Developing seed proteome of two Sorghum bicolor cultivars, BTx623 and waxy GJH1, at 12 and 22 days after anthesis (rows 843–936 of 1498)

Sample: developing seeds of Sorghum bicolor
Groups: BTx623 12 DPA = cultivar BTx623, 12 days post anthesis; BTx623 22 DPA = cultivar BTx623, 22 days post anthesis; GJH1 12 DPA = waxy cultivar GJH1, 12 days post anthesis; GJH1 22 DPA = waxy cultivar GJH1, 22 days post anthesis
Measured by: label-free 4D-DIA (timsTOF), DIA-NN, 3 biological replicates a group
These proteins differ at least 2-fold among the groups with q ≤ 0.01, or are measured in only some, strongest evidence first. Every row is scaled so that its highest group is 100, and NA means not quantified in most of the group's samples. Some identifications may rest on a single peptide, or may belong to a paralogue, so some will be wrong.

{"gene name": "SORBI_3001G227500", "description": "GTD-binding domain-containing protein", "BTx623 12 DPA": 27, "BTx623 22 DPA": 71, "GJH1 12 DPA": 43, "GJH1 22 DPA": 100}
{"gene name": "SORBI_3002G416900", "description": "Peroxidase", "BTx623 12 DPA": 29, "BTx623 22 DPA": "NA", "GJH1 12 DPA": 100, "GJH1 22 DPA": 81}
{"gene name": "SORBI_3003G226000", "description": "Exopolygalacturonase", "BTx623 12 DPA": 75, "BTx623 22 DPA": 100, "GJH1 12 DPA": 30, "GJH1 22 DPA": 60}
{"gene name": "ycf4", "description": "Photosystem I assembly protein Ycf4", "BTx623 12 DPA": 100, "BTx623 22 DPA": 31, "GJH1 12 DPA": 53, "GJH1 22 DPA": "NA"}
{"gene name": "SORBI_3001G125800", "description": "Lipoxygenase", "BTx623 12 DPA": 100, "BTx623 22 DPA": 56, "GJH1 12 DPA": 50, "GJH1 22 DPA": 40}
{"gene name": "SORBI_3001G200500", "description": "HMA domain-containing protein", "BTx623 12 DPA": 41, "BTx623 22 DPA": 43, "GJH1 12 DPA": 100, "GJH1 22 DPA": 85}
{"gene name": "SORBI_3003G382000", "description": "Prokaryotic-type class I peptide chain release factors domain-containing protein", "BTx623 12 DPA": 100, "BTx623 22 DPA": 65, "GJH1 12 DPA": 58, "GJH1 22 DPA": 24}
{"gene name": "SORBI_3001G261444", "description": "Uncharacterized protein", "BTx623 12 DPA": 24, "BTx623 22 DPA": 64, "GJH1 12 DPA": 40, "GJH1 22 DPA": 100}
{"gene name": "SORBI_3001G480700", "description": "Plasma membrane ATPase", "BTx623 12 DPA": "NA", "BTx623 22 DPA": 30, "GJH1 12 DPA": 68, "GJH1 22 DPA": 100}
{"gene name": "SORBI_3003G400400", "description": "Cystatin domain-containing protein", "BTx623 12 DPA": 39, "BTx623 22 DPA": 80, "GJH1 12 DPA": 60, "GJH1 22 DPA": 100}
{"gene name": "SORBI_3005G015600", "description": "Uncharacterized protein", "BTx623 12 DPA": 38, "BTx623 22 DPA": 100, "GJH1 12 DPA": 24, "GJH1 22 DPA": 88}
{"gene name": "SORBI_3006G043600", "description": "Uncharacterized protein", "BTx623 12 DPA": 50, "BTx623 22 DPA": 97, "GJH1 12 DPA": 34, "GJH1 22 DPA": 100}
{"gene name": "SORBI_3006G228000", "description": "Uncharacterized protein", "BTx623 12 DPA": 100, "BTx623 22 DPA": 50, "GJH1 12 DPA": 41, "GJH1 22 DPA": 30}
{"gene name": "SORBI_3010G168800", "description": "Inositol oxygenase", "BTx623 12 DPA": 100, "BTx623 22 DPA": 36, "GJH1 12 DPA": 27, "GJH1 22 DPA": 31}
{"gene name": "SORBI_3003G301000", "description": "Calcyclin-binding protein", "BTx623 12 DPA": 47, "BTx623 22 DPA": 99, "GJH1 12 DPA": 100, "GJH1 22 DPA": 67}
{"gene name": "SORBI_3006G257500", "description": "Fe2OG dioxygenase domain-containing protein", "BTx623 12 DPA": 37, "BTx623 22 DPA": 60, "GJH1 12 DPA": 64, "GJH1 22 DPA": 100}
{"gene name": "SORBI_3003G071600", "description": "3-oxo-5-alpha-steroid 4-dehydrogenase C-terminal domain-containing protein", "BTx623 12 DPA": 100, "BTx623 22 DPA": 43, "GJH1 12 DPA": 57, "GJH1 22 DPA": 40}
{"gene name": "SORBI_3003G261100", "description": "Uncharacterized protein", "BTx623 12 DPA": 100, "BTx623 22 DPA": 64, "GJH1 12 DPA": 80, "GJH1 22 DPA": 38}
{"gene name": "SORBI_3007G166300", "description": "malate dehydrogenase (NADP(+))", "BTx623 12 DPA": 100, "BTx623 22 DPA": 44, "GJH1 12 DPA": 46, "GJH1 22 DPA": 38}
{"gene name": "SORBI_3004G319000", "description": "Subtilisin-like protease", "BTx623 12 DPA": 100, "BTx623 22 DPA": 38, "GJH1 12 DPA": 53, "GJH1 22 DPA": 62}
{"gene name": "SORBI_3001G324700", "description": "Cystatin domain-containing protein", "BTx623 12 DPA": 27, "BTx623 22 DPA": 54, "GJH1 12 DPA": 49, "GJH1 22 DPA": 100}
{"gene name": "SORBI_3002G197500", "description": "Dihydrolipoamide acetyltransferase component of pyruvate dehydrogenase complex", "BTx623 12 DPA": "NA", "BTx623 22 DPA": 32, "GJH1 12 DPA": 100, "GJH1 22 DPA": 98}
{"gene name": "SORBI_3004G015300", "description": "AUGMIN subunit 4", "BTx623 12 DPA": 100, "BTx623 22 DPA": 75, "GJH1 12 DPA": 90, "GJH1 22 DPA": 32}
{"gene name": "SORBI_3006G204400", "description": "Maltose excess protein 1-like, chloroplastic", "BTx623 12 DPA": 53, "BTx623 22 DPA": 45, "GJH1 12 DPA": 98, "GJH1 22 DPA": 100}
{"gene name": "SORBI_3009G152700", "description": "Fructose-1,6-bisphosphatase, cytosolic", "BTx623 12 DPA": 100, "BTx623 22 DPA": 86, "GJH1 12 DPA": 67, "GJH1 22 DPA": 44}
{"gene name": "SORBI_3009G170200", "description": "Translation initiation factor IF-2, chloroplastic", "BTx623 12 DPA": 100, "BTx623 22 DPA": 75, "GJH1 12 DPA": 91, "GJH1 22 DPA": 28}
{"gene name": "SORBI_3006G004300", "description": "Pectinesterase inhibitor domain-containing protein", "BTx623 12 DPA": 76, "BTx623 22 DPA": 100, "GJH1 12 DPA": 39, "GJH1 22 DPA": 40}
{"gene name": "SORBI_3003G058900", "description": "Transcription initiation factor TFIID subunit 15b", "BTx623 12 DPA": 85, "BTx623 22 DPA": 100, "GJH1 12 DPA": 37, "GJH1 22 DPA": 36}
{"gene name": "SORBI_3007G028200", "description": "Glycosyltransferase", "BTx623 12 DPA": 44, "BTx623 22 DPA": 95, "GJH1 12 DPA": 41, "GJH1 22 DPA": 100}
{"gene name": "SORBI_3003G184900", "description": "AB hydrolase-1 domain-containing protein", "BTx623 12 DPA": "NA", "BTx623 22 DPA": 32, "GJH1 12 DPA": 99, "GJH1 22 DPA": 100}
{"gene name": "SORBI_3003G270500", "description": "Farnesyl pyrophosphate synthase", "BTx623 12 DPA": 100, "BTx623 22 DPA": 70, "GJH1 12 DPA": 55, "GJH1 22 DPA": 48}
{"gene name": "SORBI_3010G027000", "description": "phosphopyruvate hydratase", "BTx623 12 DPA": 48, "BTx623 22 DPA": 54, "GJH1 12 DPA": 100, "GJH1 22 DPA": 88}
{"gene name": "SORBI_3001G368500", "description": "Large ribosomal subunit protein uL6c", "BTx623 12 DPA": 100, "BTx623 22 DPA": 56, "GJH1 12 DPA": 48, "GJH1 22 DPA": 36}
{"gene name": "SORBI_3004G211400", "description": "Uncharacterized protein", "BTx623 12 DPA": 93, "BTx623 22 DPA": 100, "GJH1 12 DPA": 37, "GJH1 22 DPA": 58}
{"gene name": "SORBI_3003G343500", "description": "NADH:ubiquinone reductase (non-electrogenic)", "BTx623 12 DPA": 37, "BTx623 22 DPA": 97, "GJH1 12 DPA": 56, "GJH1 22 DPA": 100}
{"gene name": "SORBI_3010G020100", "description": "glucan endo-1,3-beta-D-glucosidase", "BTx623 12 DPA": 100, "BTx623 22 DPA": 32, "GJH1 12 DPA": 89, "GJH1 22 DPA": 65}
{"gene name": "SORBI_3001G131400", "description": "Thioesterase domain-containing protein", "BTx623 12 DPA": 100, "BTx623 22 DPA": 58, "GJH1 12 DPA": 93, "GJH1 22 DPA": 42}
{"gene name": "SORBI_3002G270700", "description": "RHOMBOID-like protein", "BTx623 12 DPA": 46, "BTx623 22 DPA": 70, "GJH1 12 DPA": 76, "GJH1 22 DPA": 100}
{"gene name": "SORBI_3004G037900", "description": "GHMP kinase N-terminal domain-containing protein", "BTx623 12 DPA": 100, "BTx623 22 DPA": 55, "GJH1 12 DPA": 59, "GJH1 22 DPA": 42}
{"gene name": "SORBI_3003G098800", "description": "Uncharacterized protein", "BTx623 12 DPA": 40, "BTx623 22 DPA": 86, "GJH1 12 DPA": 62, "GJH1 22 DPA": 100}
{"gene name": "SORBI_3006G094000", "description": "Pectinesterase inhibitor domain-containing protein", "BTx623 12 DPA": 42, "BTx623 22 DPA": 60, "GJH1 12 DPA": 30, "GJH1 22 DPA": 100}
{"gene name": "SORBI_3004G225100", "description": "CN hydrolase domain-containing protein", "BTx623 12 DPA": 37, "BTx623 22 DPA": 100, "GJH1 12 DPA": 34, "GJH1 22 DPA": 88}
{"gene name": "SORBI_3009G042200", "description": "PDZ domain-containing protein", "BTx623 12 DPA": 82, "BTx623 22 DPA": 42, "GJH1 12 DPA": 100, "GJH1 22 DPA": 64}
{"gene name": "SORBI_3002G199100", "description": "Peptidyl-prolyl cis-trans isomerase", "BTx623 12 DPA": 77, "BTx623 22 DPA": 100, "GJH1 12 DPA": 42, "GJH1 22 DPA": 48}
{"gene name": "SORBI_3005G122300", "description": "Uncharacterized protein", "BTx623 12 DPA": 89, "BTx623 22 DPA": 26, "GJH1 12 DPA": 63, "GJH1 22 DPA": 100}
{"gene name": "SORBI_3006G253900", "description": "flavanone 3-dioxygenase", "BTx623 12 DPA": "NA", "BTx623 22 DPA": "NA", "GJH1 12 DPA": 100, "GJH1 22 DPA": 25}
{"gene name": "SORBI_3002G077600", "description": "Bifunctional inhibitor/plant lipid transfer protein/seed storage helical domain-containing protein", "BTx623 12 DPA": 35, "BTx623 22 DPA": 100, "GJH1 12 DPA": 30, "GJH1 22 DPA": 42}
{"gene name": "SORBI_3004G190200", "description": "Aldose 1-epimerase", "BTx623 12 DPA": 36, "BTx623 22 DPA": 78, "GJH1 12 DPA": 39, "GJH1 22 DPA": 100}
{"gene name": "SORBI_3006G070564", "description": "Cell wall invertase", "BTx623 12 DPA": 100, "BTx623 22 DPA": 29, "GJH1 12 DPA": 51, "GJH1 22 DPA": 56}
{"gene name": "SORBI_3003G203600", "description": "Aldehyde dehydrogenase 1", "BTx623 12 DPA": 22, "BTx623 22 DPA": 83, "GJH1 12 DPA": 59, "GJH1 22 DPA": 100}
{"gene name": "SORBI_3003G003200", "description": "aminodeoxychorismate lyase", "BTx623 12 DPA": 53, "BTx623 22 DPA": 46, "GJH1 12 DPA": 66, "GJH1 22 DPA": 100}
{"gene name": "SORBI_3008G106700", "description": "NmrA-like domain-containing protein", "BTx623 12 DPA": 100, "BTx623 22 DPA": 89, "GJH1 12 DPA": 51, "GJH1 22 DPA": 35}
{"gene name": "SORBI_3003G074700", "description": "Uncharacterized protein", "BTx623 12 DPA": 100, "BTx623 22 DPA": 70, "GJH1 12 DPA": 59, "GJH1 22 DPA": 34}
{"gene name": "SORBI_3005G103500", "description": "Alcohol dehydrogenase 1", "BTx623 12 DPA": 46, "BTx623 22 DPA": 100, "GJH1 12 DPA": 65, "GJH1 22 DPA": 95}
{"gene name": "SORBI_3003G106400", "description": "EXPERA domain-containing protein", "BTx623 12 DPA": 60, "BTx623 22 DPA": 100, "GJH1 12 DPA": 22, "GJH1 22 DPA": "NA"}
{"gene name": "SORBI_3002G140300", "description": "Phytocyanin domain-containing protein", "BTx623 12 DPA": "NA", "BTx623 22 DPA": 33, "GJH1 12 DPA": 59, "GJH1 22 DPA": 100}
{"gene name": "SORBI_3003G149600", "description": "FAD dependent oxidoreductase domain-containing protein", "BTx623 12 DPA": 100, "BTx623 22 DPA": 90, "GJH1 12 DPA": 36, "GJH1 22 DPA": 38}
{"gene name": "SORBI_3002G324000", "description": "Isocitrate lyase", "BTx623 12 DPA": "NA", "BTx623 22 DPA": 30, "GJH1 12 DPA": "NA", "GJH1 22 DPA": 100}
{"gene name": "SORBI_3001G324800", "description": "Cystatin domain-containing protein", "BTx623 12 DPA": 100, "BTx623 22 DPA": 91, "GJH1 12 DPA": 47, "GJH1 22 DPA": 67}
{"gene name": "SORBI_3001G535600", "description": "Bifunctional inhibitor/plant lipid transfer protein/seed storage helical domain-containing protein", "BTx623 12 DPA": 56, "BTx623 22 DPA": 100, "GJH1 12 DPA": 35, "GJH1 22 DPA": 41}
{"gene name": "SORBI_3002G033400", "description": "Ferredoxin--NADP reductase, chloroplastic", "BTx623 12 DPA": 100, "BTx623 22 DPA": 94, "GJH1 12 DPA": 58, "GJH1 22 DPA": 47}
{"gene name": "SORBI_3008G103700", "description": "Protein SPIRAL1-like 3", "BTx623 12 DPA": 100, "BTx623 22 DPA": 59, "GJH1 12 DPA": 80, "GJH1 22 DPA": 40}
{"gene name": "SORBI_3007G120401", "description": "Band 7 domain-containing protein", "BTx623 12 DPA": 43, "BTx623 22 DPA": 66, "GJH1 12 DPA": 52, "GJH1 22 DPA": 100}
{"gene name": "SORBI_3007G124100", "description": "AP2/ERF domain-containing protein", "BTx623 12 DPA": 27, "BTx623 22 DPA": 49, "GJH1 12 DPA": 81, "GJH1 22 DPA": 100}
{"gene name": "SORBI_3002G379000", "description": "Cytochrome c oxidase subunit", "BTx623 12 DPA": 41, "BTx623 22 DPA": 79, "GJH1 12 DPA": 49, "GJH1 22 DPA": 100}
{"gene name": "SORBI_3003G410900", "description": "CRAL-TRIO domain-containing protein", "BTx623 12 DPA": 100, "BTx623 22 DPA": 62, "GJH1 12 DPA": 47, "GJH1 22 DPA": 35}
{"gene name": "SORBI_3001G391400", "description": "Small ribosomal subunit protein bS1c", "BTx623 12 DPA": 100, "BTx623 22 DPA": 52, "GJH1 12 DPA": 50, "GJH1 22 DPA": 38}
{"gene name": "SORBI_3001G138800", "description": "Glycine-rich protein", "BTx623 12 DPA": 100, "BTx623 22 DPA": 82, "GJH1 12 DPA": 42, "GJH1 22 DPA": 61}
{"gene name": "SORBI_3009G052600", "description": "UspA domain-containing protein", "BTx623 12 DPA": 44, "BTx623 22 DPA": 94, "GJH1 12 DPA": 57, "GJH1 22 DPA": 100}
{"gene name": "SORBI_3003G151600", "description": "S-adenosylmethionine synthase", "BTx623 12 DPA": 100, "BTx623 22 DPA": 67, "GJH1 12 DPA": 65, "GJH1 22 DPA": 47}
{"gene name": "SORBI_3001G335500", "description": "NTF2 domain-containing protein", "BTx623 12 DPA": 100, "BTx623 22 DPA": 54, "GJH1 12 DPA": 73, "GJH1 22 DPA": 41}
{"gene name": "SORBI_3010G001600", "description": "Homogentisate 1,2-dioxygenase", "BTx623 12 DPA": 57, "BTx623 22 DPA": 100, "GJH1 12 DPA": 40, "GJH1 22 DPA": 58}
{"gene name": "SORBI_3002G010700", "description": "Peroxidase", "BTx623 12 DPA": 78, "BTx623 22 DPA": 100, "GJH1 12 DPA": 39, "GJH1 22 DPA": 56}
{"gene name": "SORBI_3006G157600", "description": "Thioredoxin domain-containing protein", "BTx623 12 DPA": 62, "BTx623 22 DPA": 100, "GJH1 12 DPA": 23, "GJH1 22 DPA": 40}
{"gene name": "SORBI_3010G079700", "description": "Fe2OG dioxygenase domain-containing protein", "BTx623 12 DPA": 40, "BTx623 22 DPA": 77, "GJH1 12 DPA": 67, "GJH1 22 DPA": 100}
{"gene name": "SORBI_3001G035600", "description": "Chalcone-flavonone isomerase family protein", "BTx623 12 DPA": 80, "BTx623 22 DPA": 44, "GJH1 12 DPA": 100, "GJH1 22 DPA": 72}
{"gene name": "SORBI_3008G021700", "description": "peptidylprolyl isomerase", "BTx623 12 DPA": 69, "BTx623 22 DPA": 28, "GJH1 12 DPA": 100, "GJH1 22 DPA": 65}
{"gene name": "SORBI_3006G110700", "description": "Peroxidase", "BTx623 12 DPA": 100, "BTx623 22 DPA": 70, "GJH1 12 DPA": 44, "GJH1 22 DPA": 44}
{"gene name": "SORBI_3010G002000", "description": "glycine--tRNA ligase", "BTx623 12 DPA": 61, "BTx623 22 DPA": 24, "GJH1 12 DPA": 100, "GJH1 22 DPA": 71}
{"gene name": "SORBI_3004G158200", "description": "RING-type domain-containing protein", "BTx623 12 DPA": 24, "BTx623 22 DPA": 37, "GJH1 12 DPA": 100, "GJH1 22 DPA": "NA"}
{"gene name": "SORBI_3007G076000", "description": "Probable cinnamyl alcohol dehydrogenase", "BTx623 12 DPA": 36, "BTx623 22 DPA": 56, "GJH1 12 DPA": 56, "GJH1 22 DPA": 100}
{"gene name": "SORBI_3002G228200", "description": "Alpha/beta hydrolase fold-3 domain-containing protein", "BTx623 12 DPA": 60, "BTx623 22 DPA": 46, "GJH1 12 DPA": 100, "GJH1 22 DPA": 91}
{"gene name": "SORBI_3002G167000", "description": "phosphoenolpyruvate carboxylase", "BTx623 12 DPA": 66, "BTx623 22 DPA": 100, "GJH1 12 DPA": 48, "GJH1 22 DPA": 62}
{"gene name": "SORBI_3008G068850", "description": "Uncharacterized protein", "BTx623 12 DPA": 100, "BTx623 22 DPA": 78, "GJH1 12 DPA": 48, "GJH1 22 DPA": 39}
{"gene name": "SORBI_3007G140200", "description": "Lipocalin/cytosolic fatty-acid binding domain-containing protein", "BTx623 12 DPA": 50, "BTx623 22 DPA": 99, "GJH1 12 DPA": 80, "GJH1 22 DPA": 100}
{"gene name": "SORBI_3001G008600", "description": "Uncharacterized protein", "BTx623 12 DPA": 91, "BTx623 22 DPA": 88, "GJH1 12 DPA": 37, "GJH1 22 DPA": 100}
{"gene name": "SORBI_3002G393400", "description": "Protein groES", "BTx623 12 DPA": 47, "BTx623 22 DPA": 74, "GJH1 12 DPA": 100, "GJH1 22 DPA": 81}
{"gene name": "SORBI_3006G180600", "description": "Uncharacterized protein", "BTx623 12 DPA": 55, "BTx623 22 DPA": 100, "GJH1 12 DPA": 33, "GJH1 22 DPA": 71}
{"gene name": "SORBI_3003G186700", "description": "Ubiquitin carboxyl-terminal hydrolase", "BTx623 12 DPA": 86, "BTx623 22 DPA": 100, "GJH1 12 DPA": 49, "GJH1 22 DPA": 53}
{"gene name": "SORBI_3007G027301", "description": "Glycosyltransferase", "BTx623 12 DPA": 100, "BTx623 22 DPA": 29, "GJH1 12 DPA": "NA", "GJH1 22 DPA": "NA"}
{"gene name": "SORBI_3002G370100", "description": "HMA domain-containing protein", "BTx623 12 DPA": 100, "BTx623 22 DPA": 82, "GJH1 12 DPA": 33, "GJH1 22 DPA": 45}
{"gene name": "SORBI_3010G037200", "description": "Jasmonate O-methyltransferase", "BTx623 12 DPA": 36, "BTx623 22 DPA": 38, "GJH1 12 DPA": 54, "GJH1 22 DPA": 100}
{"gene name": "SORBI_3007G067700", "description": "RRM domain-containing protein", "BTx623 12 DPA": 71, "BTx623 22 DPA": 100, "GJH1 12 DPA": 45, "GJH1 22 DPA": 38}
{"gene name": "SORBI_3004G015400", "description": "4-coumarate--CoA ligase", "BTx623 12 DPA": 47, "BTx623 22 DPA": 61, "GJH1 12 DPA": 46, "GJH1 22 DPA": 100}